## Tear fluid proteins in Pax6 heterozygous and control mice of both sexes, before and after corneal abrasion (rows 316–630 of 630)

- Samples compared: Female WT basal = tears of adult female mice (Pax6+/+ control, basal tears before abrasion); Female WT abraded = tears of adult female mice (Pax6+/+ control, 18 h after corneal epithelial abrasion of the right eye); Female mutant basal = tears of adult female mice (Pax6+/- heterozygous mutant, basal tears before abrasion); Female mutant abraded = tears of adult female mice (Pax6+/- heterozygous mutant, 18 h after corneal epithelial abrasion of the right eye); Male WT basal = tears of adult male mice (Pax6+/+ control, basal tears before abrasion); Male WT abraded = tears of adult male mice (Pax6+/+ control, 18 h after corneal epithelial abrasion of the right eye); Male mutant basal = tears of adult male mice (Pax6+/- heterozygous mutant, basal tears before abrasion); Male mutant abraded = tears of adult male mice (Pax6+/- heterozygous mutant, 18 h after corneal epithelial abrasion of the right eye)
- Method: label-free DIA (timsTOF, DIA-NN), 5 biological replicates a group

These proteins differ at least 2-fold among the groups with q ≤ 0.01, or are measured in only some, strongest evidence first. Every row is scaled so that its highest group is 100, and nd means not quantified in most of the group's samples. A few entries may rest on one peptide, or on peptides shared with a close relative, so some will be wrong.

| gene | accession | Female WT basal | Female WT abraded | Female mutant basal | Female mutant abraded | Male WT basal | Male WT abraded | Male mutant basal | Male mutant abraded |
| --- | --- | --- | --- | --- | --- | --- | --- | --- | --- |
| Idi1 | P58044 | 55 | 94 | 81 | 100 | nd | 79 | 52 | 31 |
| Cyrib | Q921M7 | 25 | 55 | 27 | 59 | nd | 37 | nd | 100 |
| Aldh2 | P47738 | 36 | 56 | 54 | 91 | 40 | 29 | nd | 100 |
| Gk | Q64516 | 57 | 63 | 100 | 64 | 45 | 52 | 66 | 55 |
| Oxr1 | Q4KMM3 | 79 | 99 | 51 | 39 | 94 | 100 | nd | nd |
| Eif3c | Q8R1B4 | 64 | 100 | 65 | 87 | 44 | 58 | 33 | 39 |
| Glul | P15105 | 40 | 100 | 40 | 49 | nd | 97 | nd | 52 |
| Fth1 | P09528 | 82 | 48 | 100 | 93 | 62 | 42 | 60 | 91 |
| H2ac4/H2ac6/H2ac7/… | C0HKE1 | 45 | 36 | 42 | 57 | 31 | 29 | 26 | 100 |
| Acadl | P51174 | 71 | 39 | 100 | 61 | 54 | 33 | 74 | 55 |
| Lancl1 | O89112 | 94 | 92 | 51 | 46 | 90 | 100 | 99 | nd |
| Anxa11 | P97384 | 77 | 41 | 100 | 63 | 78 | 58 | 81 | 80 |
| Clint1 | Q99KN9 | 59 | 38 | 66 | 51 | 68 | 62 | 100 | 54 |
| Ighg/Ighg2a | P01863 | nd | 24 | nd | 100 | nd | nd | nd | 63 |
| Nebl | Q9DC07 | 48 | 28 | 54 | nd | 51 | nd | 100 | nd |
| Selenop | P70274 | nd | 26 | nd | 70 | nd | 34 | 49 | 100 |
| Hipk4 | Q3V016 | 39 | 25 | nd | nd | 59 | nd | 100 | 38 |
| Hyou1 | Q9JKR6 | 58 | 49 | 39 | 45 | 76 | 78 | 100 | 93 |
| C8b | Q8BH35 | nd | nd | nd | 18 | nd | nd | nd | 100 |
| Cpe | Q00493 | 100 | 66 | 21 | 39 | nd | nd | nd | 19 |
| Enpp3 | Q6DYE8 | 87 | 46 | 100 | 71 | 77 | 49 | 87 | 50 |
| Atg3 | Q9CPX6 | 39 | 47 | 42 | 54 | 38 | 61 | 100 | 76 |
| Rpl6 | P47911 | 60 | 87 | 66 | 100 | 44 | 64 | 45 | 44 |
| H4c1 | P62806 | 37 | 30 | 35 | 43 | 29 | 27 | 24 | 100 |
| Prss45 | Q8K4I7 | nd | 28 | nd | nd | nd | 55 | 100 | 65 |
| Crot | Q9DC50 | 81 | 49 | 59 | 44 | 83 | 87 | 100 | 79 |
| Gapdh | P16858 | 59 | 83 | 71 | 84 | 49 | 76 | 52 | 100 |
| Lgals3 | P16110 | 80 | 49 | 85 | 59 | 89 | 66 | 100 | 66 |
| Rptn | P97347 | nd | 37 | 24 | 66 | nd | 42 | nd | 100 |
| P01631 | P01631 | 42 | 25 | 28 | 58 | 52 | 69 | 78 | 100 |
| Mthfd1 | Q922D8 | 66 | 100 | 61 | 77 | 58 | 90 | 50 | 51 |
| Chi3l1 | Q61362 | nd | 60 | 27 | 100 | nd | 28 | nd | 100 |
| Nae1 | Q8VBW6 | 48 | 47 | 37 | 54 | 100 | 81 | nd | 96 |
| Sh3d21 | Q7TSG5 | 41 | 44 | 28 | 30 | 75 | 74 | 100 | 55 |
| Atic | Q9CWJ9 | 55 | 100 | 54 | 75 | 44 | 84 | 50 | 70 |
| Pdlim5 | Q8CI51 | 100 | 75 | 85 | 68 | 84 | 63 | 77 | 44 |
| Pon1 | P52430 | nd | 25 | nd | 98 | nd | nd | nd | 100 |
| Amy1 | P00687 | nd | 21 | nd | 32 | 57 | 47 | 100 | 84 |
| Hsp90ab1 | P11499 | 58 | 100 | 73 | 99 | 45 | 78 | 54 | 60 |
| Rab25 | Q9WTL2 | 92 | 38 | 79 | 64 | 94 | 65 | 100 | 52 |
| Ak1 | Q9R0Y5 | 85 | 73 | nd | 36 | nd | 100 | nd | nd |
| Rnase2b | O35292 | 51 | 30 | 26 | 37 | 44 | 56 | 96 | 100 |
| Lbp | Q61805 | 31 | 63 | 26 | 90 | 100 | 75 | nd | 74 |
| Cd44 | P15379 | nd | 96 | nd | 100 | 35 | 66 | nd | 92 |
| Akr1b7 | P21300 | 93 | 56 | 100 | 44 | 62 | 50 | 90 | 38 |
| Minpp1 | Q9Z2L6 | 74 | 48 | 37 | 43 | 81 | 92 | 93 | 100 |
| Pon3 | Q62087 | 49 | 49 | 63 | 46 | 79 | 70 | 100 | 81 |
| A2m | Q6GQT1 | nd | 100 | nd | 21 | nd | 52 | nd | 18 |
| Got2 | P05202 | 77 | 59 | 100 | 78 | 64 | 39 | 66 | 70 |
| Rps17 | P63276 | 46 | 85 | 80 | 100 | 34 | 56 | 32 | 40 |
| Eno1 | P17182 | 55 | 76 | 69 | 77 | 49 | 60 | 44 | 100 |
| Slc25a4 | P48962 | 100 | 60 | 74 | 79 | 81 | 42 | 42 | 53 |
| Abcf1 | Q6P542 | nd | 50 | 49 | 41 | 89 | 73 | 100 | nd |
| Muc1 | Q02496 | nd | 30 | 100 | 61 | nd | nd | nd | nd |
| Fgd3 | O88842 | 62 | nd | 52 | 32 | nd | nd | 100 | nd |
| Cmas | Q99KK2 | 69 | 41 | 100 | 58 | 83 | 38 | 82 | 60 |
| Ddx5 | Q61656 | 36 | 65 | 44 | 66 | 57 | 77 | nd | 100 |
| Mucl2 | P02815 | 100 | 81 | 61 | 100 | 38 | 33 | 53 | 34 |
| Cfd | P03953 | nd | 40 | nd | 100 | nd | nd | nd | 32 |
| Lpcat4 | Q6NVG1 | 87 | nd | 100 | nd | 73 | nd | nd | 34 |
| Pdlim1 | O70400 | 66 | 100 | 75 | 71 | 59 | 84 | 68 | 47 |
| Slc25a5 | P51881 | 100 | 63 | 79 | 89 | 71 | 42 | 56 | 64 |
| Por | P37040 | 73 | 49 | 100 | 81 | 62 | 48 | 70 | 73 |
| Hsd17b11 | Q9EQ06 | nd | 36 | 53 | 48 | nd | 68 | 100 | 54 |
| Tppp3 | Q9CRB6 | 58 | 39 | 87 | 67 | nd | 100 | nd | 92 |
| Dera | Q91YP3 | 38 | 43 | 34 | 39 | nd | 80 | nd | 100 |
| Ace | P09470 | 40 | 41 | 54 | 67 | 79 | 55 | 100 | 69 |
| Gclm | O09172 | 35 | 67 | 49 | 72 | 77 | 66 | nd | 100 |
| Man2b1 | O09159 | 52 | 28 | 34 | 31 | 76 | 53 | 100 | 85 |
| Pgd | Q9DCD0 | 45 | 49 | 58 | 61 | 37 | 40 | 42 | 100 |
| Anp32b | Q9EST5 | 42 | 72 | 55 | 86 | nd | 69 | nd | 100 |
| Cst3 | P21460 | 29 | 50 | 41 | 100 | 32 | 32 | 52 | 68 |
| Lum | P51885 | nd | 100 | nd | 71 | nd | 38 | nd | 67 |
| Dctn3 | Q9Z0Y1 | 100 | 87 | 89 | 75 | 59 | 65 | 73 | 41 |
| Epn3 | Q91W69 | 65 | 32 | 70 | 36 | 65 | 44 | 100 | nd |
| Cldn7 | Q9Z261 | 100 | 67 | 99 | 64 | 56 | 40 | 60 | 37 |
| Fasn | P19096 | 66 | 77 | 100 | 80 | 53 | 65 | 76 | 49 |
| H2bc7/H2bc14/H2bc3/… | P10853 | 42 | 34 | 39 | 55 | 27 | 30 | 27 | 100 |
| Rps28 | P62858 | 73 | 100 | 80 | 94 | 55 | 77 | 45 | 48 |
| Ogn | Q62000 | nd | 87 | nd | 100 | nd | 31 | nd | 55 |
| Fut8 | Q9WTS2 | nd | nd | nd | nd | 56 | 33 | 100 | 62 |
| Map4 | P27546 | 72 | 45 | 66 | 45 | 88 | 53 | 100 | 54 |
| Ncf4 | P97369 | nd | 56 | 19 | 50 | nd | nd | nd | 100 |
| Anxa8 | O35640 | 100 | 81 | 73 | 52 | 74 | 93 | 61 | 38 |
| Sfrp5 | Q9WU66 | 100 | 65 | 52 | 45 | 58 | 43 | 39 | 38 |
| Rplp1 | P47955 | 57 | 100 | 64 | 83 | 47 | 71 | 44 | 45 |
| Crp | P14847 | nd | 27 | nd | 55 | nd | nd | nd | 100 |
| Cs | Q9CZU6 | 85 | 70 | 100 | 94 | 76 | 48 | 63 | 60 |
| Efhd2 | Q9D8Y0 | 58 | 63 | 76 | 84 | 59 | 57 | 46 | 100 |
| Hnrnpk | P61979 | 58 | 100 | 71 | 80 | 45 | 65 | 47 | 65 |
| Gmfg | Q9ERL7 | nd | 28 | nd | 39 | nd | nd | nd | 100 |
| Cpb2 | Q9JHH6 | nd | 31 | nd | 75 | nd | nd | nd | 100 |
| Wfdc18 | P62810 | 84 | 60 | 100 | 92 | 66 | 52 | 45 | 33 |
| Urah | Q9CRB3 | 58 | 100 | 46 | 49 | 65 | 78 | 53 | 35 |
| Dnajb9 | Q9QYI6 | 54 | 41 | 44 | 47 | 100 | 63 | 98 | 75 |
| Eif5 | P59325 | 38 | 82 | 52 | 91 | nd | 87 | nd | 100 |
| Rac1 | P63001 | 55 | 65 | 87 | 74 | 48 | 53 | 77 | 100 |
| Gnai2 | P08752 | 54 | 36 | 47 | 51 | 43 | 36 | 48 | 100 |
| C9 | P06683 | nd | nd | nd | 38 | nd | nd | nd | 100 |
| Fah | P35505 | 100 | 93 | 38 | 43 | 83 | 77 | nd | 49 |
| Pcyt1a | P49586 | 100 | 68 | 78 | 63 | 73 | 69 | 76 | 40 |
| Nlrp12 | E9Q5R7 | 100 | 63 | 71 | 89 | 46 | 41 | nd | nd |
| Chid1 | Q922Q9 | 62 | 33 | 46 | 59 | 98 | 51 | 100 | 59 |
| Nedd4 | P46935 | 51 | 100 | 45 | 88 | nd | 80 | nd | nd |
| Naga | Q9QWR8 | 54 | 39 | 50 | 57 | 76 | 64 | 100 | 72 |
| Ctnnd1 | P30999 | 100 | 71 | 74 | 67 | 85 | 51 | 62 | 44 |
| Ifit3 | Q64345 | nd | 69 | 39 | 74 | nd | 100 | nd | nd |
| Pygl | Q9ET01 | 92 | 69 | 36 | 46 | 72 | 69 | 38 | 100 |
| B4galt1 | P15535 | 100 | 93 | 86 | 100 | 55 | 38 | 31 | 29 |
| Cd14 | P10810 | 34 | 46 | 40 | 98 | nd | 35 | 54 | 100 |
| Lrba | Q9ESE1 | 37 | 39 | 49 | 55 | nd | 36 | 100 | 58 |
| Zyx | Q62523 | nd | 46 | 34 | 76 | nd | 52 | nd | 100 |
| Actr1b | Q8R5C5 | 59 | 58 | 58 | 100 | 56 | 58 | 37 | 32 |
| Nucb2 | P81117 | 55 | 46 | 50 | 52 | 84 | 89 | 100 | 87 |
| Prtn3 | Q61096 | nd | nd | nd | 18 | nd | nd | nd | 100 |
| Cmah | Q61419 | 47 | 46 | 100 | 44 | 50 | 43 | 58 | 43 |
| Gdf5 | P43027 | 100 | 70 | 78 | 76 | 45 | 35 | nd | 57 |
| Naxe | Q8K4Z3 | 100 | 95 | 79 | 53 | 86 | 76 | 45 | 52 |
| Serpinb6 | Q60854 | 47 | 84 | 96 | 100 | 59 | 66 | 69 | 90 |
| A4gnt | Q14BT6 | nd | nd | nd | nd | 100 | 61 | 82 | 41 |
| Uap1l1 | Q3TW96 | 35 | 70 | 33 | 52 | nd | 100 | nd | nd |
| Mtco2 | P00405 | 88 | 76 | 100 | 96 | 61 | 46 | 47 | 82 |
| Rplp2 | P99027 | 55 | 81 | 73 | 100 | 46 | 75 | 51 | 61 |
| Rps23 | P62267 | 69 | 100 | 75 | 95 | 51 | 72 | 45 | 51 |
| Msra | Q9D6Y7 | nd | 28 | 25 | 47 | nd | nd | nd | 100 |
| Mia3 | Q8BI84 | 56 | 44 | 49 | 60 | 71 | 67 | 100 | 90 |
| Prdx5 | P99029 | 98 | 78 | 66 | 64 | 80 | 67 | 44 | 100 |
| Gns | Q8BFR4 | 37 | 50 | 33 | 62 | 100 | 71 | 71 | 61 |
| Rpl35 | Q6ZWV7 | 56 | 92 | 77 | 100 | 40 | 70 | 55 | 51 |
| Serpinb2 | P12388 | 36 | 41 | 76 | 100 | nd | nd | 46 | 76 |
| Chst1 | Q9EQC0 | 61 | 52 | 41 | 46 | 67 | 70 | 100 | 85 |
| Lman1 | Q9D0F3 | 53 | 39 | 43 | 45 | 77 | 78 | 100 | 77 |
| Pgp | Q8CHP8 | nd | 75 | 55 | 62 | 37 | 64 | nd | 100 |
| Ctsb | P10605 | 100 | 65 | 85 | 90 | 49 | 44 | 73 | 61 |
| Rpl36 | P47964 | 59 | 85 | 73 | 100 | 60 | 55 | 42 | 45 |
| Kyat1 | Q8BTY1 | 45 | 37 | 47 | 41 | 55 | 67 | 100 | nd |
| Akr1e2 | Q9DCT1 | 66 | 62 | 100 | 63 | 45 | 48 | 66 | 56 |
| Ckmt1 | P30275 | 86 | 61 | 100 | 80 | 71 | 57 | 69 | 44 |
| Serpinb11 | Q9CQV3 | 72 | 62 | 95 | 75 | 46 | 39 | 100 | 71 |
| Snrpg | P62309 | 52 | 46 | 35 | 43 | 77 | 100 | nd | nd |
| Cryge/Crygf | Q03740 | nd | nd | nd | 19 | nd | nd | nd | 100 |
| Cpq | Q9WVJ3 | 70 | 59 | 33 | 61 | 83 | 56 | 90 | 100 |
| Ncoa7 | Q6DFV7 | 100 | 25 | 40 | 31 | nd | nd | nd | nd |
| Ube2i | P63280 | 44 | 74 | 66 | 72 | 79 | 91 | nd | 100 |
| Casp7 | P97864 | 92 | 48 | 100 | 55 | 49 | nd | 64 | nd |
| Gpld1 | O70362 | 56 | 45 | 45 | 99 | 58 | 62 | 88 | 100 |
| Tpbg | Q9Z0L0 | nd | nd | nd | nd | 100 | 53 | 78 | 58 |
| Ist1 | Q9CX00 | 100 | 62 | 63 | 63 | 57 | 42 | 52 | 54 |
| Ptpn1 | P35821 | 45 | 44 | 34 | 39 | 69 | 56 | 100 | 47 |
| Creg1 | O88668 | 48 | 41 | 48 | 45 | 60 | 72 | 100 | 88 |
| Parp9 | Q8CAS9 | 75 | 44 | 79 | 53 | 74 | 59 | 100 | 48 |
| Gipc1 | Q9Z0G0 | 48 | 45 | 66 | 50 | 83 | 81 | 94 | 100 |
| Camp | P51437 | nd | 21 | 31 | 45 | nd | nd | nd | 100 |
| Gak | Q99KY4 | 100 | 45 | 85 | 64 | 69 | 58 | 98 | 66 |
| Smpdl3a | P70158 | 45 | 35 | 53 | 66 | 56 | 64 | 89 | 100 |
| Rab37 | Q9JKM7 | 51 | nd | 42 | nd | 40 | 35 | 51 | 100 |
| Erlin2 | Q8BFZ9 | 73 | 44 | 52 | 50 | 91 | 73 | 100 | 78 |
| S100a4 | P07091 | nd | nd | nd | 45 | nd | nd | nd | 100 |
| Rigi | Q6Q899 | 58 | 47 | 53 | 43 | 57 | 74 | 100 | 43 |
| Cfh | P06909 | nd | 24 | nd | 70 | nd | 48 | nd | 100 |
| Galnt7 | Q80VA0 | 88 | 48 | 63 | 47 | 76 | 63 | 100 | 69 |
| Prdx2 | Q61171 | 100 | 85 | 81 | 76 | 67 | 80 | 60 | 43 |
| Lsp1 | P19973 | nd | 40 | nd | 63 | nd | 75 | 100 | 83 |
| Ap1m2 | Q9WVP1 | 86 | 79 | 97 | 84 | 90 | 61 | 100 | 46 |
| Mansc1 | Q9CR33 | 57 | 55 | 40 | 52 | nd | 95 | 100 | 94 |
| Apip | Q9WVQ5 | nd | 61 | nd | 36 | 79 | 100 | nd | nd |
| Sftpd | P50404 | 53 | 34 | 48 | 100 | 64 | 48 | 83 | 72 |
| C8a | Q8K182 | nd | nd | nd | 38 | nd | 30 | nd | 100 |
| Myg1 | Q9JK81 | 64 | 78 | 49 | 60 | nd | 100 | nd | 90 |
| Rab27a | Q9ERI2 | 46 | 45 | 100 | 81 | 56 | nd | 59 | 95 |
| Eppk1 | Q8R0W0 | 100 | 50 | 69 | 67 | 87 | 50 | 65 | 62 |
| Tubb6 | Q922F4 | 96 | 100 | 69 | 74 | 83 | 57 | nd | 42 |
| Epb41l5 | Q8BGS1 | 100 | 40 | 89 | 56 | nd | nd | nd | nd |
| Tor2a | Q8R1J9 | 59 | 48 | 50 | 58 | 92 | 94 | 100 | 82 |
| Fgfbp1 | O70514 | 100 | 55 | 49 | 46 | 81 | 93 | 94 | 82 |
| Naxd | Q9CZ42 | 60 | 45 | 50 | 67 | 91 | 69 | 100 | 88 |
| Plbd1 | Q8VCI0 | 72 | 35 | 49 | 55 | 85 | 47 | 54 | 100 |
| Dsg3 | O35902 | 100 | 61 | 78 | 84 | 81 | 47 | 93 | 71 |
| Hebp2 | Q9WU63 | 85 | 49 | 80 | 60 | 100 | 61 | 87 | 59 |
| Rer1 | Q9CQU3 | nd | 38 | 100 | 70 | nd | nd | nd | nd |
| Smpd1 | Q04519 | 62 | 38 | 50 | 56 | 89 | 65 | 100 | 81 |
| Mmp9 | P41245 | nd | 26 | nd | 53 | nd | nd | nd | 100 |
| Ces1d | Q8VCT4 | 82 | 100 | 66 | 89 | 64 | 73 | 47 | 72 |
| Lims1 | Q99JW4 | nd | 69 | 35 | 77 | nd | nd | nd | 100 |
| Pcmt1 | P23506 | 59 | 49 | 39 | 51 | 62 | 70 | 100 | 83 |
| Stom | P54116 | 92 | 60 | 100 | 81 | 84 | 49 | 89 | 79 |
| Cybb | Q61093 | nd | nd | nd | 19 | nd | nd | nd | 100 |
| Ctsd | P18242 | 54 | 39 | 53 | 60 | 58 | 58 | 100 | 92 |
| S100a11 | P50543 | 75 | 57 | 100 | 61 | 59 | 58 | 50 | 57 |
| Pafah1b3 | Q61205 | 100 | 91 | 77 | 75 | 78 | 93 | 64 | 47 |
| Fau | P62862 | 44 | 67 | 48 | 66 | 80 | 100 | 92 | 74 |
| Mydgf | Q9CPT4 | 58 | 38 | 48 | 50 | 70 | 60 | 100 | 76 |
| Itpa | Q9D892 | 100 | 73 | 63 | 72 | 84 | 65 | 47 | 52 |
| Sars1 | P26638 | 63 | 100 | 63 | 76 | 72 | 78 | 43 | 69 |
| Dtx3l | Q3UIR3 | 100 | 48 | 88 | 43 | nd | nd | nd | nd |
| Gmds | Q8K0C9 | 64 | 48 | 100 | 58 | 73 | 49 | 74 | 53 |
| Acsl1 | P41216 | 97 | 55 | 100 | 76 | 73 | 49 | 70 | 69 |
| Pcbp2 | Q61990 | 42 | 48 | 44 | 48 | 100 | 65 | 52 | 57 |
| Ckm | P07310 | 100 | 30 | 27 | nd | nd | nd | 52 | nd |
| Akr1b8 | P45377 | 83 | 93 | 100 | 63 | 65 | 73 | 72 | 46 |
| Lifr | P42703 | 55 | 55 | 38 | 100 | 80 | 67 | 67 | 85 |
| Obp1a | Q9D3H2 | 100 | 81 | 54 | 73 | 78 | 56 | 44 | 38 |
| Bglap3 | P54615 | 64 | 41 | 49 | 50 | 61 | 62 | 100 | 52 |
| Ppia | P17742 | 86 | 100 | 71 | 81 | 66 | 81 | 50 | 72 |
| Ptms | Q9D0J8 | 35 | 94 | 69 | 100 | nd | nd | nd | nd |
| Ifi204 | P0DOV2 | 41 | 72 | 64 | 56 | nd | nd | nd | 100 |
| Pms2 | P54279 | 100 | nd | 21 | nd | nd | nd | nd | nd |
| Rpl27a | P14115 | 55 | 87 | 70 | 100 | 48 | 66 | 53 | 49 |
| Stard10 | Q9JMD3 | 100 | 57 | 86 | 57 | nd | 49 | nd | nd |
| B4galnt3 | Q6L8S8 | nd | nd | nd | nd | 50 | 53 | 100 | 71 |
| Cd177 | Q8R2S8 | nd | nd | nd | 26 | nd | nd | nd | 100 |
| Fam3d | P97805 | 61 | 47 | 53 | 61 | 81 | 82 | 100 | 80 |
| Calm4 | Q9JM83 | 78 | 49 | 100 | 87 | 65 | 48 | 73 | 74 |
| Mgst3 | Q9CPU4 | 100 | 52 | 57 | 45 | 70 | 46 | 54 | 55 |
| Khsrp | Q3U0V1 | 45 | 92 | 56 | 78 | nd | 74 | nd | 100 |
| Itgb2 | P11835 | nd | nd | nd | 23 | nd | nd | nd | 100 |
| Rbp2 | Q08652 | 86 | 57 | 100 | 52 | 77 | 53 | 74 | 45 |
| Gmfb | Q9CQI3 | 51 | 56 | 57 | 71 | 47 | 66 | 69 | 100 |
| Csrp1 | P97315 | 42 | 55 | 67 | 71 | nd | nd | 98 | 100 |
| Rps18 | P62270 | 60 | 95 | 71 | 100 | 50 | 70 | 48 | 57 |
| Rpl13a | P19253 | 69 | 98 | 80 | 100 | 50 | 74 | 66 | 58 |
| Ogdh | Q60597 | 73 | 52 | 100 | 96 | nd | 41 | nd | 67 |
| Alad | P10518 | 100 | 84 | 88 | 49 | 87 | 87 | 71 | 55 |
| Gba1 | P17439 | 100 | 69 | 70 | 81 | 52 | 59 | 49 | 53 |
| Glo1 | Q9CPU0 | 93 | 100 | 78 | 87 | 85 | 98 | 45 | 65 |
| Sh3gl2 | Q62420 | 100 | 68 | 63 | 46 | nd | nd | nd | nd |
| S100a6 | P14069 | 100 | 92 | 97 | 64 | 92 | 92 | 83 | 46 |
| Pard3b | Q9CSB4 | 100 | 72 | 49 | 68 | 77 | 51 | nd | nd |
| Btf3 | Q64152 | nd | nd | 44 | nd | nd | nd | nd | 100 |
| Ubfd1 | Q78JW9 | 46 | 52 | 50 | 62 | 72 | 84 | nd | 100 |
| Map2k1 | P31938 | 100 | 56 | 71 | 57 | 61 | 53 | 77 | 49 |
| Camk1d | Q8BW96 | 100 | 87 | 70 | 48 | 89 | 100 | nd | nd |
| Dync1li2 | Q6PDL0 | 100 | 70 | 52 | 49 | nd | 62 | nd | nd |
| Dag1 | Q62165 | 54 | 45 | 47 | 56 | 64 | 58 | 100 | 74 |
| Hbb-b2 | P02089 | nd | nd | nd | 27 | nd | nd | nd | 100 |
| Epc2 | Q8C0I4 | nd | nd | nd | nd | 91 | 100 | 64 | 30 |
| Serpina1e | Q00898 | nd | nd | nd | 30 | nd | 48 | nd | 100 |
| Gapdhs | Q64467 | 100 | nd | 28 | nd | nd | nd | 42 | nd |
| Dhfr | P00375 | nd | 73 | 45 | 51 | nd | 100 | nd | 74 |
| Pglyrp1 | O88593 | 71 | 63 | 100 | 78 | 70 | 50 | 80 | 90 |
| Dsp | E9Q557 | 100 | 49 | 72 | 67 | 77 | 50 | 61 | 60 |
| Hnrnpd | Q60668 | 54 | 56 | 44 | 59 | 63 | 65 | 72 | 100 |
| Vps29 | Q9QZ88 | 63 | 70 | 61 | 57 | 100 | 58 | 46 | 54 |
| Egf | P01132 | 51 | 44 | 53 | 100 | 89 | 82 | 81 | 76 |
| Fuca2 | Q99KR8 | 62 | 47 | 62 | 64 | 69 | 50 | 99 | 100 |
| Psmb8 | P28063 | 50 | 44 | 60 | 56 | 73 | 58 | 100 | 56 |
| Hadh | Q61425 | 79 | 65 | 100 | 78 | nd | 50 | 61 | 65 |
| Cycs | P62897 | 55 | 63 | 88 | 98 | 61 | 54 | 48 | 100 |
| Pkp1 | P97350 | 100 | 48 | 75 | 68 | 95 | 60 | 74 | 63 |
| Jup | Q02257 | 100 | 52 | 69 | 60 | 83 | 51 | 61 | 49 |
| Engase | Q8BX80 | 47 | 49 | 100 | 61 | 58 | nd | nd | 51 |
| Cth | Q8VCN5 | 84 | 100 | 45 | 71 | nd | 92 | nd | nd |
| Aqp3 | Q8R2N1 | 92 | 60 | 98 | 100 | 83 | 49 | 76 | 72 |
| Wbp2 | P97765 | 100 | 91 | 78 | 44 | nd | nd | nd | nd |
| Kera | O35367 | nd | 100 | nd | 54 | nd | 42 | nd | 45 |
| Psmd14 | O35593 | 93 | 100 | 82 | 89 | 73 | 80 | 75 | 49 |
| Egfbp2 | P36368 | nd | nd | nd | nd | 49 | 100 | 45 | 41 |
| Tmed10 | Q9D1D4 | 76 | 46 | 75 | 79 | 100 | 73 | 83 | 81 |
| Actn1 | Q7TPR4 | 31 | 44 | 48 | 82 | nd | nd | nd | 100 |
| Sephs1 | Q8BH69 | nd | 100 | 48 | 79 | nd | nd | nd | nd |
| Acaa2 | Q8BWT1 | 83 | 60 | 100 | 93 | 88 | 49 | 68 | 70 |
| Alcam | Q61490 | 60 | 45 | 46 | nd | 100 | nd | nd | nd |
| Clic5 | Q8BXK9 | 99 | 48 | 100 | 53 | 92 | nd | 98 | 59 |
| Pglyrp2 | Q8VCS0 | nd | 33 | nd | 88 | nd | nd | nd | 100 |
| Cic | Q924A2 | 100 | 90 | 83 | 93 | 62 | 80 | 47 | 46 |
| Rps2 | P25444 | 60 | 94 | 77 | 100 | 48 | 74 | 59 | 58 |
| Dsc2 | P55292 | 100 | 55 | 74 | 85 | 73 | 47 | 79 | 65 |
| Rpl12 | P35979 | 68 | 90 | 73 | 100 | 49 | 69 | 53 | 61 |
| Srsf5 | O35326 | nd | 100 | 77 | 91 | nd | 62 | nd | 51 |
| Sdc4 | O35988 | 79 | 73 | 76 | 100 | 53 | 50 | nd | 49 |
| Rpl31 | P62900 | 49 | 96 | 75 | 100 | 54 | 98 | 80 | 80 |
| Adipoq | Q60994 | nd | nd | nd | 100 | nd | nd | nd | 33 |
| Uba7 | Q9DBK7 | 87 | 55 | 77 | 49 | 69 | 65 | 100 | 53 |
| Cnn3 | Q9DAW9 | nd | 61 | 37 | 73 | nd | 67 | nd | 100 |
| Cyp2f2 | P33267 | 58 | 50 | 83 | 94 | nd | nd | nd | 100 |
| Mmp3 | P28862 | nd | 67 | nd | 76 | nd | 61 | nd | 100 |
| Stfa2 | P35174 | nd | 48 | nd | 44 | nd | nd | nd | 100 |
| Saa4 | P31532 | nd | nd | nd | 44 | nd | nd | nd | 100 |
| Isg15 | Q64339 | 66 | 64 | 38 | 52 | nd | 100 | nd | nd |
| Klk1b9 | P15949 | nd | nd | nd | nd | nd | 100 | nd | 40 |
| Clip1 | Q922J3 | 60 | 53 | 71 | 61 | nd | nd | 100 | 44 |
| P01864 | P01864 | nd | 47 | nd | 71 | nd | nd | nd | 100 |
| Ncf1 | Q09014 | nd | nd | nd | 46 | nd | nd | nd | 100 |
| Ctsg | P28293 | nd | nd | nd | 33 | nd | nd | nd | 100 |
| Klk1b16 | P04071 | nd | nd | nd | nd | nd | 100 | nd | 46 |
| Slc27a2 | O35488 | nd | nd | nd | nd | 67 | 62 | 100 | 83 |
| Apoc1 | P34928 | nd | 51 | nd | 100 | nd | nd | nd | 74 |
| C5 | P06684 | nd | nd | nd | 57 | nd | nd | nd | 100 |
| Klk1b26 | P36369 | nd | nd | nd | nd | nd | 100 | nd | 60 |
| Itih5 | Q8BJD1 | nd | nd | nd | nd | 49 | 48 | 100 | 63 |
| Ca2 | P00920 | nd | nd | nd | 63 | nd | nd | nd | 100 |
| Cpn2 | Q9DBB9 | nd | nd | nd | 66 | nd | nd | nd | 100 |
| Lipg | Q9WVG5 | nd | nd | nd | nd | 96 | 84 | 100 | 71 |
| F10 | O88947 | nd | nd | nd | 73 | nd | nd | nd | 100 |
| Nmu | Q9QXK8 | nd | nd | nd | nd | 100 | 64 | nd | nd |
| Slc6a5 | Q761V0 | nd | 100 | 73 | 83 | nd | nd | nd | nd |
| Katnal2 | Q9D3R6 | 76 | 100 | nd | 98 | 65 | 80 | 84 | nd |
| Klk1b27 | Q9JM71 | nd | nd | nd | nd | 100 | 93 | 66 | 54 |
| Kdr | P35918 | nd | nd | nd | nd | 61 | 93 | 100 | 83 |
| Ifi211/Ifi205a | P0DOV1 | nd | 100 | nd | 90 | nd | 79 | nd | nd |
| Crybb1 | Q9WVJ5 | 74 | 64 | 66 | 82 | nd | nd | nd | 100 |
| F13a1 | Q8BH61 | nd | 65 | nd | 92 | nd | nd | nd | 100 |
| Dnajb11 | Q99KV1 | nd | nd | nd | nd | 73 | 69 | 100 | 78 |
| Cilk1 | Q9JKV2 | 100 | 79 | 68 | 77 | nd | 74 | nd | nd |
| Mmp8 | O70138 | nd | nd | nd | 68 | nd | nd | nd | 100 |
| Pum2/Pum1 | Q80U58 | 100 | 67 | 63 | 86 | nd | nd | nd | nd |
| Rab33b | O35963 | nd | 76 | nd | 85 | 100 | nd | nd | nd |
| Myh7b | A2AQP0 | 77 | 68 | 80 | 100 | 74 | nd | 99 | 78 |
| Itgb1bp2 | Q9R000 | nd | nd | nd | nd | 98 | 71 | 100 | 85 |
| F12 | Q80YC5 | nd | nd | nd | 100 | nd | nd | nd | 90 |
| Itih3 | Q61704 | nd | nd | nd | 100 | nd | nd | nd | 92 |
| Plch1 | Q4KWH5 | nd | nd | nd | nd | nd | 100 | nd | nd |
| Asb6 | Q91ZU1 | nd | nd | 100 | nd | nd | nd | nd | nd |
| Cnn2 | Q08093 | nd | nd | nd | nd | nd | nd | nd | 100 |
| Saa1 | P05366 | nd | nd | nd | nd | nd | nd | nd | 100 |